# Plasma lipid species in melanoma xenograft-bearing mice on control or ketogenic diets

Mice carrying one of four human melanoma xenografts were fed a control diet, a long-chain triglyceride ketogenic diet, or the same ketogenic diet supplemented with the medium-chain triglycerides C8 and C10. Plasma lipids were measured by flow-injection tandem mass spectrometry with a targeted kit. The kit covers triglycerides, glycerophospholipids, sphingolipids and cholesteryl esters at the level of summed fatty acyl composition.

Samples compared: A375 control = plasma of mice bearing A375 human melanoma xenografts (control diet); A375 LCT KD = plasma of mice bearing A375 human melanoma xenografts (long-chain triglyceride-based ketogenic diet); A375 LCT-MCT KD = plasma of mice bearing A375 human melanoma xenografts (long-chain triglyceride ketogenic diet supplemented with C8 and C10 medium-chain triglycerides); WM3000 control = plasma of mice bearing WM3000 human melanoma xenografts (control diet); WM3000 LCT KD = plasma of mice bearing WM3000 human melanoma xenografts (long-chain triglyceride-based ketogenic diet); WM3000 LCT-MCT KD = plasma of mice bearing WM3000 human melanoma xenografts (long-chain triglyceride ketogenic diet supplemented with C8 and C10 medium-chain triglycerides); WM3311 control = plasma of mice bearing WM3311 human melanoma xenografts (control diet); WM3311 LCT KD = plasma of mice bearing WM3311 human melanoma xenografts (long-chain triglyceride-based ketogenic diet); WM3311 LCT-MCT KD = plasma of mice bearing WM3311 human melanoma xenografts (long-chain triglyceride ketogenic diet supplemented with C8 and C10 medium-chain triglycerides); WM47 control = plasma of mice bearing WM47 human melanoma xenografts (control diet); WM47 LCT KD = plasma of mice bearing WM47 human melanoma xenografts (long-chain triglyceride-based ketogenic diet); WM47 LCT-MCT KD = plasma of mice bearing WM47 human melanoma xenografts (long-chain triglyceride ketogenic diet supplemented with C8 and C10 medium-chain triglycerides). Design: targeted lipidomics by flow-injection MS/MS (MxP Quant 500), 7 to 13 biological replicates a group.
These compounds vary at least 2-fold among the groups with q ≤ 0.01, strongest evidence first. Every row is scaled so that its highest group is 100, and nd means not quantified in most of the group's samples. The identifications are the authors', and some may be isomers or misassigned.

Metabolite	A375 control	A375 LCT KD	A375 LCT-MCT KD	WM3000 control	WM3000 LCT KD	WM3000 LCT-MCT KD	WM3311 control	WM3311 LCT KD	WM3311 LCT-MCT KD	WM47 control	WM47 LCT KD	WM47 LCT-MCT KD
TG 18:1_26:0	<1	2	56	<1	7	86	1	3	100	<1	6	60
TG 18:1_28:1	<1	2	46	<1	7	71	1	4	100	<1	7	70
TG 16:0_28:1	<1	3	55	<1	7	89	1	3	100	<1	6	66
TG 18:2_28:0	2	15	71	2	31	100	5	10	73	3	20	52
TG 16:1_28:0	3	13	56	7	23	92	10	18	100	7	29	78
TG 18:0_32:0	4	50	46	4	100	77	14	51	38	8	61	28
TG 20:5_36:3	31	87	100	8	41	47	14	43	44	16	47	35
TG 20:4_36:4	27	100	98	9	57	67	16	60	38	26	36	32
TG 18:0_30:1	5	54	58	5	100	100	15	47	70	9	76	50
TG 18:0_32:1	6	51	46	7	100	69	19	56	55	10	82	40
TG 18:0_32:2	8	54	59	7	100	81	20	49	57	12	75	37
TG 18:0_30:0	5	52	42	4	100	78	13	39	36	7	58	24
TG 14:0_34:0	7	54	42	6	100	71	17	48	41	8	71	27
TG 18:2_38:6	33	96	100	8	60	68	17	37	44	32	41	33
TG 20:4_36:3	40	98	100	11	56	75	19	44	40	31	38	31
TG 16:0_32:0	7	47	49	10	100	81	21	56	58	12	78	44
SM 18:1;O2/18:0	17	86	65	20	100	75	18	92	58	15	62	49
TG 20:5_34:2	43	100	84	8	56	57	23	52	50	29	57	39
TG 18:0_34:2	10	59	62	11	100	76	20	47	53	16	64	41
TG 18:2_36:0	13	90	90	15	97	100	29	54	63	32	75	56
CE 20:5	44	35	39	18	21	21	37	75	74	39	100	92
TG 14:0_36:1	9	50	47	11	100	72	23	58	62	15	89	41
TG 18:2_30:0	12	59	53	8	100	83	21	43	54	14	71	38
Cer 18:1;O2/18:0	27	100	85	46	85	68	26	64	43	19	68	35
TG 17:1_36:4	14	61	59	12	100	77	15	47	50	16	67	40
SM 18:1;O2/16:1;O	22	77	65	23	77	70	27	100	80	20	89	73
TG 18:3_34:0	13	57	54	8	100	75	19	45	47	16	62	35
TG 17:1_38:6	23	85	100	15	91	93	25	54	60	23	93	69
TG 18:0_36:3	17	86	100	17	89	95	29	66	69	27	89	68
TG 20:5_36:2	57	83	100	12	43	55	30	79	69	35	68	58
TG 22:6_34:2	54	83	100	9	58	67	21	36	46	40	40	41
TG 18:3_32:0	15	54	59	8	100	79	23	48	60	19	78	46
HexCer 18:1;O2/24:1	100	35	41	70	27	31	37	25	25	46	21	22
TG 18:0_36:2	15	82	84	24	93	100	32	71	81	24	92	64
TG 18:2_38:5	39	100	92	13	62	67	19	38	39	33	39	31
TG 18:3_36:1	19	100	91	14	93	97	29	70	72	34	85	72
TG 16:0_34:0	10	50	46	12	100	73	19	52	48	11	70	33
TG 20:4_36:5	32	100	89	19	82	79	17	54	41	15	49	34
TG 18:1_36:0	12	78	76	27	100	100	34	71	77	32	86	61
TG 18:0_36:4	18	87	100	16	70	76	25	50	51	29	78	54
TG 18:0_36:5	35	100	94	23	94	95	31	76	75	36	85	73
TG 18:1_30:0	9	50	43	12	100	70	23	59	63	12	90	46
TG 20:5_34:1	44	100	90	12	56	59	35	66	59	31	62	59
TG 18:3_36:3	29	100	80	12	72	71	28	58	56	37	66	60
SM 18:1;O2/14:1;O	27	64	64	25	64	67	28	89	91	26	100	87
TG 18:0_34:3	16	62	79	14	100	85	27	54	70	23	81	60
TG 16:0_38:6	34	100	81	13	77	75	28	50	56	34	50	48
TG 17:1_36:5	20	70	77	18	100	90	25	56	54	25	73	56
PC O-32:2	44	100	96	36	84	79	33	76	55	26	57	68
SM 18:1;O2/18:1	33	98	75	32	96	74	30	100	74	26	77	62
TG 22:6_32:0	29	82	92	14	89	100	33	69	75	39	73	72
PC 40:6	60	93	100	51	65	75	27	62	61	34	55	60
TG 16:0_36:5	30	100	65	11	77	62	25	38	39	33	47	44
TG 18:3_30:0	10	58	56	9	100	87	29	41	62	16	86	52
TG 18:2_34:0	18	64	62	15	100	77	22	43	48	19	55	38
TG 18:2_30:1	16	55	66	11	98	100	27	52	81	22	87	67
PC 34:2	42	100	85	30	95	84	36	80	81	38	76	69
CE 18:2	41	87	86	30	82	75	31	91	70	35	100	84
PC O-30:2	51	100	88	45	85	80	39	79	61	30	65	75
TG 20:3_36:5	46	100	85	30	98	86	36	90	75	49	97	79
HexCer 18:1;O2/16:0	100	52	60	71	46	47	44	32	39	40	26	25
TG 18:1_36:5	44	100	85	22	83	85	37	75	71	42	77	68
PC O-34:3	51	100	94	31	84	77	43	98	93	40	99	82
LPC 16:1	89	32	32	91	35	39	100	44	49	73	31	42
TG 18:1_30:2	17	54	67	12	92	100	28	54	82	18	85	62
PC 24:0	36	53	93	35	42	100	31	55	97	23	48	96
TG 18:2_32:0	19	59	61	14	100	75	25	46	57	20	64	42
TG 18:0_38:6	32	100	99	29	84	97	33	76	62	34	73	69
CE 16:1	100	30	36	59	30	31	76	44	54	64	40	42
PC 38:4	62	100	92	63	78	91	31	89	81	41	76	71
TG 20:4_34:2	46	100	79	16	64	71	26	43	41	37	43	32
TG 22:4_34:2	64	100	84	22	61	66	22	22	22	34	19	17
TG 17:1_38:5	26	82	95	36	87	100	26	77	69	31	87	72
TG 14:0_34:1	12	53	41	14	100	70	28	59	59	13	90	40
TG 14:0_35:1	16	65	54	20	100	82	43	68	82	14	94	58
TG 20:4_34:0	30	98	73	19	91	100	30	62	59	36	64	47
TG 20:1_26:1	22	25	62	20	22	52	21	23	100	20	25	75
TG 22:6_34:3	57	84	100	10	57	74	23	42	62	51	43	48
TG 18:1_33:0	14	44	41	17	78	56	34	70	77	24	100	61
TG 16:0_40:8	39	100	97	14	69	70	35	58	58	53	62	72
TG 18:3_34:2	29	100	68	13	81	62	26	44	45	32	50	42
TG 18:1_31:0	14	48	50	17	83	72	43	69	84	33	100	75
PC O-36:2	44	66	68	34	59	66	48	91	100	40	85	92
LPC 28:1	54	92	91	41	79	92	44	94	84	30	87	100
PC 28:1	42	64	67	36	60	77	39	81	100	35	96	99
LPC 26:1	43	52	72	38	44	85	49	69	81	24	48	100
TG 16:0_36:4	32	100	86	16	80	63	27	38	41	31	53	44
PC 32:3	45	86	69	35	67	59	38	100	80	36	82	73
TG 16:0_30:2	15	52	63	12	87	100	28	37	62	15	62	47
PC O-34:2	52	93	90	34	78	83	48	92	100	48	82	88
TG 20:5_34:0	34	96	100	14	66	74	42	79	96	23	99	67
TG 18:2_36:5	36	100	81	17	67	64	27	50	47	41	60	45
TG 18:1_30:1	14	43	53	15	92	85	30	64	97	18	100	70
TG 18:2_36:1	24	93	100	23	91	95	33	68	71	36	89	72
Cer 18:1;O2/24:1	100	54	63	75	31	33	50	36	32	51	30	30
SM 18:1;O2/16:0	55	100	98	46	98	92	42	98	88	38	84	81
TG 20:4_32:0	28	82	69	17	84	100	32	65	67	35	83	61
TG 18:3_38:5	43	79	75	27	85	78	37	74	63	33	100	94
TG 18:2_33:0	22	59	71	18	100	87	45	66	89	45	91	76
TG 14:0_36:4	27	81	84	14	98	100	33	52	64	27	82	52
CE 20:4	47	69	67	58	72	73	29	100	66	46	89	82
SM 18:1;O2/26:0	42	84	84	38	73	80	47	98	99	41	86	100
TG 17:0_32:1	14	51	51	27	69	62	45	71	84	27	100	71
TG 20:0_32:4	25	100	87	14	69	61	22	26	30	23	32	31
HexCer 18:1;O2/22:0	100	51	59	82	51	55	51	37	38	64	24	28
HexCer 18:1;O2/18:0	38	81	53	66	100	72	37	48	41	24	29	25
PC O-36:5	46	89	89	39	75	74	41	100	81	42	89	84
TG 18:1_32:3	23	76	62	13	81	73	34	71	70	23	100	55
PC 40:5	51	44	45	100	40	46	35	41	44	34	35	38
TG 22:6_34:1	55	90	100	16	76	83	38	53	65	50	57	57
TG 20:4_34:3	56	100	79	15	58	76	28	49	46	37	38	29
PC 36:2	61	98	95	45	94	91	47	90	100	41	91	85
PC O-38:6	69	98	100	46	69	78	42	95	89	56	87	90
TG 20:1_30:1	17	27	31	19	34	38	49	45	100	47	75	94
CE 18:3	46	65	51	34	66	44	33	85	64	34	100	68
Hex3Cer 18:1;O2/16:0	70	97	100	51	77	70	41	63	71	38	59	66
TG 16:0_40:7	52	100	100	17	75	80	37	49	57	51	49	44
TG 18:1_32:0	18	54	45	21	100	66	27	56	61	15	84	44
SM 18:1;O2/16:1	58	100	96	50	96	86	48	96	90	43	82	76
PC 38:6	76	100	99	63	88	92	42	82	75	58	76	74
PC O-42:0	100	52	66	79	44	62	60	49	63	69	46	63
PC 38:0	66	98	100	47	84	86	44	90	92	50	88	93
PC 36:4	60	90	81	64	93	99	38	100	88	50	88	76
TG 18:0_38:7	46	91	87	53	84	97	39	100	79	50	96	80
SM 18:1;O2/24:1;O	52	82	85	44	73	77	51	100	91	49	80	88
Cer 18:0;O2/24:1	73	55	63	60	51	53	100	30	63	31	17	40
TG 16:0_35:1	19	47	45	22	80	60	40	72	80	29	100	63
TG 18:2_36:3	33	94	100	20	68	68	31	52	53	39	68	56
PC 36:5	58	51	50	40	35	40	49	78	93	50	100	87
TG 17:1_34:3	26	56	65	24	100	84	42	54	66	16	82	56
TG 20:4_30:0	20	63	60	15	81	100	40	62	70	26	62	59
TG 16:0_33:1	19	49	53	22	87	75	47	75	85	33	100	72
PC O-38:4	51	64	67	53	56	69	38	100	95	44	76	82
TG 18:2_38:4	53	99	100	22	64	76	31	46	48	47	46	34
TG 18:1_38:5	64	100	87	30	71	77	39	63	60	44	57	56
TG 17:0_34:2	40	92	85	33	98	89	47	82	87	46	100	83
PC 36:1	70	91	92	69	94	89	55	92	100	44	89	86
TG 18:2_34:4	33	100	94	14	71	65	36	56	64	55	73	48
TG 14:0_36:3	28	79	70	19	100	87	35	61	72	29	95	54
TG 16:0_40:6	47	100	78	21	70	69	32	40	43	36	40	34
TG 17:2_34:3	18	52	51	23	100	69	25	49	46	16	81	42
LPC 24:0	48	65	69	41	53	62	48	100	85	46	72	75
HexCer 18:1;O2/18:1	53	96	90	50	86	83	67	95	100	31	80	78
TG 18:2_34:3	39	100	81	16	75	71	30	51	47	40	57	53
TG 14:0_32:2	21	77	64	23	100	97	46	65	75	22	99	59
Cer 18:2;O2/24:1	100	57	71	70	37	38	69	38	41	51	25	37
TG 16:0_36:6	24	85	77	20	100	85	37	49	56	37	66	61
TG 18:2_36:4	27	100	100	24	61	63	28	43	48	38	67	47
TG 18:3_34:1	33	98	62	19	100	70	31	53	54	30	66	47
TG 20:4_36:2	67	100	100	28	66	87	37	63	57	45	51	47
PC O-36:0	59	93	77	51	80	83	53	99	100	50	87	95
LPC 18:2	43	80	66	37	100	88	46	70	69	35	61	59
LPC 20:3	59	37	43	100	50	64	62	45	47	43	31	40
SM 18:1;O2/22:1;O	59	82	94	47	72	79	59	100	98	54	75	89
TG 18:1_36:6	35	85	78	24	100	93	49	84	93	47	95	88
TG 18:3_32:1	31	58	59	14	97	76	38	61	75	32	100	54
TG 18:1_38:6	62	97	100	29	78	89	47	71	78	57	65	77
TG 16:0_32:1	19	51	48	23	100	77	37	65	70	19	90	55
PC O-38:5	58	82	79	50	62	64	43	100	90	47	82	79
TG 18:2_34:2	37	100	83	21	77	62	30	40	41	33	55	47
TG 14:0_34:2	24	61	54	20	100	83	38	62	67	23	92	49
PC 30:0	65	93	93	47	88	100	49	88	99	44	62	76
PC O-42:2	48	40	45	100	35	44	47	46	58	45	43	57
LPC 28:0	60	90	100	50	69	94	50	75	78	28	61	94
LPC 26:0	54	76	90	43	60	94	48	70	76	29	51	100
TG 17:0_36:4	39	99	100	37	79	90	41	81	72	45	90	79
TG 18:2_35:1	33	100	84	26	86	78	53	82	84	52	97	93
TG 18:3_36:2	38	100	85	23	76	76	39	77	74	44	87	72
TG 22:5_34:2	83	100	95	37	68	92	46	31	32	57	33	27
PC O-40:2	61	70	73	43	58	66	62	84	97	58	84	100
PC 42:2	60	100	89	49	73	81	53	91	92	54	91	98
PC O-40:6	69	86	98	56	65	84	49	90	98	59	85	100
CE 22:6	71	84	86	52	86	74	38	97	78	71	97	100
TG 16:0_34:1	27	54	49	32	100	70	34	57	63	19	84	45
TG 17:2_36:3	29	59	59	33	100	69	27	47	46	22	68	39
PC O-42:4	48	79	82	43	51	73	46	85	100	43	81	98
Hex3Cer 18:1;O2/18:0	58	92	100	48	73	72	64	52	70	25	50	58
PC 36:6	55	59	55	41	48	55	45	100	93	53	77	86
TG 14:0_38:5	51	93	100	33	85	91	52	67	71	32	68	71
TG 18:1_36:4	42	100	95	26	77	77	39	65	63	45	78	73
TG 16:0_38:5	54	100	84	27	82	78	44	53	55	46	52	47
PC O-36:4	67	97	94	55	76	79	45	100	90	56	86	80
TG 18:1_36:1	26	63	71	44	83	81	41	76	86	33	100	71
TG 16:0_32:3	30	73	65	15	100	98	51	56	68	22	90	51
TG 20:1_32:0	21	68	57	30	90	82	65	81	90	79	100	90
SM 18:1;O2/26:1	56	82	95	53	77	92	51	100	81	49	80	88
SM 18:1;O2/24:1	100	63	77	64	43	55	67	60	58	66	48	62
PC 42:1	56	85	83	47	84	83	52	85	88	51	88	100
TG 20:2_32:0	31	66	57	25	100	81	34	63	62	29	81	50
TG 20:4_34:1	57	100	83	30	84	89	44	58	52	49	50	46
TG 16:1_36:5	59	100	76	23	75	78	40	62	64	36	68	69
TG 17:0_36:3	40	100	94	34	79	86	51	85	85	50	91	94
TG 22:4_32:0	34	67	67	23	89	100	45	48	48	21	51	27
PC O-36:3	51	69	69	45	60	61	53	87	100	45	80	82
TG 18:2_32:2	40	99	80	22	100	87	39	60	61	34	81	59
TG 16:1_32:0	23	56	54	31	100	85	44	71	82	26	93	67
TG 18:3_34:3	43	100	80	19	84	74	44	61	64	45	70	58
TG 18:2_35:3	41	100	96	19	71	73	46	62	73	48	73	80
TG 22:5_34:3	91	92	100	51	73	91	49	37	48	43	33	50
TG 20:3_34:2	100	53	59	59	47	52	51	33	36	55	31	29
HexCer 18:1;O2/20:0	81	60	71	80	61	67	100	45	57	87	27	43
HexCer 18:1;O2/23:0	100	58	65	80	48	52	77	45	58	68	33	37
TG 17:0_34:1	32	54	52	35	82	66	41	79	86	36	100	68
PC O-38:2	67	88	79	40	57	65	62	89	82	60	86	100
TG 14:0_35:2	26	43	60	28	87	73	53	63	83	27	100	78
Cer 18:0;O2/22:0	57	80	100	61	90	94	74	58	97	37	33	43
TG 20:4_32:2	70	99	75	20	77	100	47	66	77	51	59	54
Cer 18:1;O2/16:0	100	96	90	75	79	73	53	69	61	41	67	55
TG 20:0_34:1	27	50	61	30	79	71	51	88	91	60	99	100
CE 22:5	58	55	52	100	56	54	44	48	49	50	45	50
TG 14:0_36:2	25	51	53	28	91	71	41	69	75	27	100	56
Hex2Cer 18:1;O2/24:1	72	35	52	53	23	27	37	23	26	100	18	21
TG 17:1_32:1	32	45	50	43	64	59	57	70	84	24	100	73
TG 20:3_34:3	100	48	47	40	34	49	43	31	34	44	22	24
TG 20:3_34:1	100	52	54	96	53	61	77	37	42	60	34	35
TG 18:2_33:2	35	85	100	22	64	66	46	63	58	48	71	82
TG 18:1_38:7	52	86	83	50	84	100	50	97	88	57	90	90
PC 34:4	54	58	51	48	46	57	47	95	100	54	79	77
TG 18:3_36:4	51	100	90	43	83	83	49	68	60	54	77	68
TG 22:6_32:1	70	84	96	23	85	100	65	70	94	70	90	92
TG 16:1_34:0	30	56	52	36	100	73	43	64	67	23	92	53
TG 20:3_36:3	100	61	78	45	45	71	43	43	44	55	36	38
TG 22:5_34:1	85	100	94	59	76	94	67	40	37	64	37	35
TG 16:0_38:7	39	95	84	38	100	100	68	87	92	61	80	83
TG 16:0_34:4	51	100	83	23	94	95	64	76	75	40	93	74
TG 18:2_33:1	41	80	82	32	86	85	57	79	80	57	100	89
TG 18:2_34:1	41	100	65	32	85	63	36	45	45	31	56	44
PC 38:5	66	54	51	100	49	60	50	72	70	55	64	64
Cer 18:2;O2/22:0	82	71	100	58	59	58	94	43	69	50	28	35
TG 20:0_32:3	44	100	65	30	82	62	37	33	44	27	42	41
TG 16:1_38:4	100	39	50	63	35	51	52	40	37	55	37	33
TG 18:2_35:2	44	87	87	31	77	74	60	78	85	54	100	97
TG 17:0_34:3	41	71	73	29	81	70	73	84	90	57	100	99
TG 16:0_32:2	37	60	56	31	100	84	51	60	69	26	83	53
TG 18:1_34:4	61	100	70	31	82	82	57	85	86	48	89	88
TG 20:1_34:0	31	79	63	39	96	91	64	73	93	76	100	78
CE 18:1	100	61	65	59	52	49	70	85	79	74	79	86
DG 17:0_18:1	100	70	61	82	49	64	92	70	86	91	57	66
Cer 18:1;O2/20:0	72	82	100	59	78	73	58	57	53	57	47	41
TG 16:0_36:3	47	100	67	37	82	61	39	41	41	35	47	42
CE 16:0	96	91	88	62	73	77	92	84	100	33	67	90
HexCer 18:1;O2/24:0	100	78	78	77	61	64	63	50	61	70	45	52
PC 32:1	100	56	47	78	43	54	73	62	74	59	44	62
TG 16:0_38:1	34	71	67	39	84	94	60	72	83	66	100	85
HexCer 18:1;O2/26:1	43	53	62	38	45	45	100	57	94	16	41	55
TG 16:0_33:2	35	64	75	39	90	87	70	77	91	54	100	89
TG 20:3_32:2	100	49	47	50	40	56	73	29	51	46	25	30
TG 18:2_36:2	49	98	100	39	79	81	48	73	72	49	88	82
TG 18:2_32:1	45	65	64	30	100	79	44	62	65	35	85	57
Cer 18:1;O2/22:0	97	81	100	68	70	68	55	63	55	68	51	48
PC 42:0	66	81	85	45	70	86	53	70	81	66	79	100
TG 16:1_36:2	76	51	41	100	43	46	90	57	54	54	55	53
TG 16:1_38:3	100	47	52	78	37	49	88	35	51	56	42	43
Hex3Cer 18:1;O2/22:0	62	76	100	41	76	62	72	79	79	38	62	59
DG 18:1_18:2	51	99	84	44	90	100	57	70	71	55	71	62
TG 20:2_34:2	100	73	65	62	60	68	63	42	43	49	48	38
Cer 18:2;O2/23:0	100	82	100	82	66	70	100	55	88	50	45	50
TG 17:1_36:3	48	91	74	42	100	87	58	86	79	50	98	90
TG 18:1_32:2	41	64	57	33	92	75	53	71	78	33	100	61
TG 18:1_33:1	37	42	45	48	69	57	61	74	85	37	100	74
TG 22:5_32:0	53	96	87	42	92	100	64	63	80	50	82	63
TG 20:3_32:1	100	38	51	77	44	57	91	44	55	65	45	37
TG 18:3_38:6	66	86	83	60	81	100	55	94	73	49	82	86
TG 20:4_32:1	68	82	69	33	82	100	69	77	84	67	65	64
Hex2Cer 18:1;O2/22:0	57	51	59	52	39	43	45	36	42	100	22	22
TG 17:1_34:1	47	45	46	69	81	58	79	71	79	35	100	70
TG 16:1_36:4	73	100	97	36	80	81	59	71	69	62	76	77
TG 18:1_33:3	49	92	76	35	89	93	86	57	77	62	100	77
TG 16:1_36:1	40	53	60	54	78	75	58	74	85	39	100	71
DG 18:1_18:1	72	59	45	100	63	63	90	73	65	63	67	54
TG 18:1_32:1	45	45	45	49	88	63	66	69	77	33	100	58
TG 22:5_32:1	100	61	60	46	47	62	82	47	45	69	38	40
Hex3Cer 18:1;O2/20:0	67	67	100	67	83	100	100	83	100	33	50	100
TG 18:1_36:3	58	100	92	45	83	82	55	78	74	51	86	76
TG 20:3_32:0	54	67	73	48	92	100	70	67	93	43	79	65
TG 18:1_35:3	50	80	72	44	68	67	68	86	88	54	100	96
TG 18:1_35:2	48	59	52	61	57	56	81	86	86	47	100	83
Hex2Cer 18:1;O2/18:0	50	81	100	46	84	84	54	70	66	48	53	50
TG 20:2_34:3	100	67	69	49	58	68	74	43	65	55	56	35
TG 17:2_34:2	51	81	75	47	100	73	64	61	66	40	77	57
TG 16:1_34:1	76	43	44	91	72	58	100	64	69	46	74	57
Hex2Cer 18:1;O2/24:0	83	59	70	57	48	53	57	34	43	100	33	38
TG 16:0_34:2	61	69	67	58	100	82	69	61	68	37	81	58
TG 16:1_32:1	63	45	51	68	78	66	98	87	91	41	100	79
TG 14:0_38:4	58	69	93	49	78	100	74	65	73	47	73	65
TG 20:2_34:1	100	67	60	89	80	78	96	55	59	59	73	44
TG 18:1_33:2	47	71	77	49	75	75	64	77	84	57	100	87
TG 16:0_35:3	58	86	81	46	94	86	82	77	87	51	100	92
TG 17:2_38:6	59	96	87	50	73	76	59	71	63	60	100	81
TG 16:0_35:2	56	56	55	74	80	69	88	80	87	44	100	82
TG 16:1_38:5	100	66	80	48	57	73	69	60	60	69	51	49
TG 17:2_36:2	73	95	72	76	86	81	68	81	81	45	100	68
Hex3Cer 18:1;O2/26:1	53	49	49	44	43	53	92	69	100	47	51	63
TG 20:2_32:1	86	58	58	60	89	75	85	68	70	43	100	54
Hex2Cer 18:1;O2/20:0	59	84	100	56	56	63	58	53	62	74	46	44

Triglycerides whose remaining two chains sum to only 26 to 28 carbons are low in the other groups, and nearly undetectable on the control diet, but prominent in the groups given medium-chain triglyceride supplement. This fits incorporation of dietary C8 and C10 fatty acids. Many saturated triglycerides are also higher on both ketogenic diets than on the control diet.